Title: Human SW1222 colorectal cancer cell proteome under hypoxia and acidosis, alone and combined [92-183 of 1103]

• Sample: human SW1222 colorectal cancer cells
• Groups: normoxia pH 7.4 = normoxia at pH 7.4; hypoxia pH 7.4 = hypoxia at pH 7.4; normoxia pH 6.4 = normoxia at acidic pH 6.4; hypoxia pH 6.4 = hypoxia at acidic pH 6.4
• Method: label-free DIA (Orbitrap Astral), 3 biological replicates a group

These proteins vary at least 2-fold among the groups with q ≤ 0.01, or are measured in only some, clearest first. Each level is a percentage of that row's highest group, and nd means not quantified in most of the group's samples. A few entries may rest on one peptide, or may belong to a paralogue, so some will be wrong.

gene name	protein	normoxia pH 7.4	hypoxia pH 7.4	normoxia pH 6.4	hypoxia pH 6.4
TNS1	Tensin-1	15	38	17	100
IGSF3	Immunoglobulin superfamily member 3	18	31	21	100
KIF18B	Kinesin-like protein KIF18B	100	48	67	13
IREB2	Iron-responsive element-binding protein 2	41	100	24	73
VLDLR	Very low-density lipoprotein receptor	16	47	20	100
MT1G	Metallothionein-1G	100	14	10	8
SKA3	Spindle and kinetochore-associated protein 3	100	55	80	15
HOXB7	Homeobox protein Hox-B7	100	64	92	14
STIL	SCL-interrupting locus protein	100	56	89	14
CALB1	Calbindin	18	63	32	100
BRAT1	Integrator complex assembly factor BRAT1	100	69	74	23
CLIC5	Chloride intracellular channel protein 5	22	31	39	100
TIMELESS	Protein timeless homolog	100	59	93	21
AHNAK2	Protein AHNAK2	17	52	29	100
HSD11B2	11-beta-hydroxysteroid dehydrogenase type 2	15	78	27	100
KIF22	Kinesin-like protein KIF22	100	71	85	25
GBE1	1,4-alpha-glucan-branching enzyme	25	100	24	62
EGFL7	Epidermal growth factor-like protein 7	100	93	52	14
CENPF	Centromere protein F	100	85	100	21
IL1RN	Interleukin-1 receptor antagonist protein	17	37	26	100
NECTIN4	Nectin-4	20	32	22	100
SPDL1	Protein Spindly	100	70	83	18
WDR76	WD repeat-containing protein 76	100	77	83	20
KDM5C	Lysine-specific demethylase 5C	27	100	34	91
IRF9	Interferon regulatory factor 9	22	27	29	100
BHLHA15	Class A basic helix-loop-helix protein 15	16	21	18	100
P2RX4	P2X purinoceptor 4	18	42	22	100
TGM2	Protein-glutamine gamma-glutamyltransferase 2	22	41	29	100
MAPK6	Mitogen-activated protein kinase 6	26	23	40	100
ZNF428	Zinc finger protein 428	100	80	41	15
MGLL	Monoglyceride lipase	nd	17	35	100
ARID5B	AT-rich interactive domain-containing protein 5B	100	57	86	15
BUB1	Mitotic checkpoint serine/threonine-protein kinase BUB1	100	63	87	23
MUC1	Mucin-1	16	63	27	100
CEACAM5	Cell adhesion molecule CEACAM5	14	24	50	100
BIRC5	Baculoviral IAP repeat-containing protein 5	100	30	27	12
NOPCHAP1	NOP protein chaperone 1	100	61	96	17
MMP14	Matrix metalloproteinase-14	24	41	30	100
TFAP4	Transcription factor AP-4	100	57	82	24
CAPN5	Calpain-5	24	42	35	100
FGFBP1	Fibroblast growth factor-binding protein 1	15	39	32	100
SLC7A8	Large neutral amino acids transporter small subunit 2	32	100	28	8
CEACAM1	Cell adhesion molecule CEACAM1	17	30	46	100
LAMB3	Laminin subunit beta-3	19	21	20	100
NEDD8	Ubiquitin-like protein NEDD8	11	96	87	100
NSA2	Ribosome biogenesis protein NSA2 homolog	100	47	62	27
SUV39H1	Histone-lysine N-methyltransferase SUV39H1	100	44	80	21
MIS18BP1	Mis18-binding protein 1	100	87	83	26
SIVA1	Apoptosis regulatory protein Siva	100	47	50	18
SASS6	Spindle assembly abnormal protein 6 homolog	100	55	83	22
TNFRSF19	Tumor necrosis factor receptor superfamily member 19	100	65	46	15
RHPN2	Rhophilin-2	25	48	35	100
DACH1	Dachshund homolog 1	100	46	48	22
FIGNL1	Fidgetin-like protein 1	100	67	78	26
GTSE1	G2 and S phase-expressed protein 1	100	41	64	15
PIK3AP1	Phosphoinositide 3-kinase adapter protein 1	28	71	68	100
MAPK8IP3	C-Jun-amino-terminal kinase-interacting protein 3	nd	19	33	100
PROSER3	Proline and serine-rich protein 3	69	75	100	8
PCDH1	Protocadherin-1	18	30	52	100
MT-CYB	Cytochrome b	17	70	77	100
TMBIM6	Bax inhibitor 1	16	50	20	100
S100P	Protein S100-P	23	42	45	100
MCM10	Protein MCM10 homolog	100	56	80	20
CRYBG2	Beta/gamma crystallin domain-containing protein 2	24	40	36	100
SLBP	Histone RNA hairpin-binding protein	100	45	66	15
SEC24D	Protein transport protein Sec24D	26	28	23	100
KIF20B	Kinesin-like protein KIF20B	100	66	85	28
ASCL2	Achaete-scute homolog 2	100	50	77	16
KIF15	Kinesin-like protein KIF15	100	71	82	26
ANXA9	Annexin A9	27	56	40	100
ERO1A	ERO1-like protein alpha	24	44	26	100
CHAF1A	Chromatin assembly factor 1 subunit A	100	53	77	18
KDM4B	Lysine-specific demethylase 4B	31	100	31	78
NDUFAB1	Acyl carrier protein, mitochondrial	21	68	60	100
WDR73	Integrator complex assembly factor WDR73	100	47	43	23
TMEM250	Transmembrane protein 250	100	60	60	21
TRIM16	Tripartite motif-containing protein 16	28	31	36	100
UHRF1	E3 ubiquitin-protein ligase UHRF1	100	74	93	31
ACBD6	Acyl-CoA-binding domain-containing protein 6	100	50	77	27
LTV1	Protein LTV1 homolog	100	38	82	24
GPC4	Glypican-4	100	55	45	24
CLIC3	Chloride intracellular channel protein 3	nd	18	nd	100
RAD51	DNA repair protein RAD51 homolog 1	96	82	100	29
MSMO1	Methylsterol monooxygenase 1	18	60	30	100
FAM111B	Serine protease FAM111B	100	72	75	26
CKS1B	Cyclin-dependent kinases regulatory subunit 1	100	44	59	16
AMD1	S-adenosylmethionine decarboxylase proenzyme	75	18	100	19
BRCA2	Breast cancer type 2 susceptibility protein	90	73	100	29
SUCO	SUN domain-containing ossification factor	25	35	26	100
WSB2	WD repeat and SOCS box-containing protein 2	29	40	21	100
IL2RG	Cytokine receptor common subunit gamma	nd	18	24	100
DTL	Denticleless protein homolog	100	70	93	23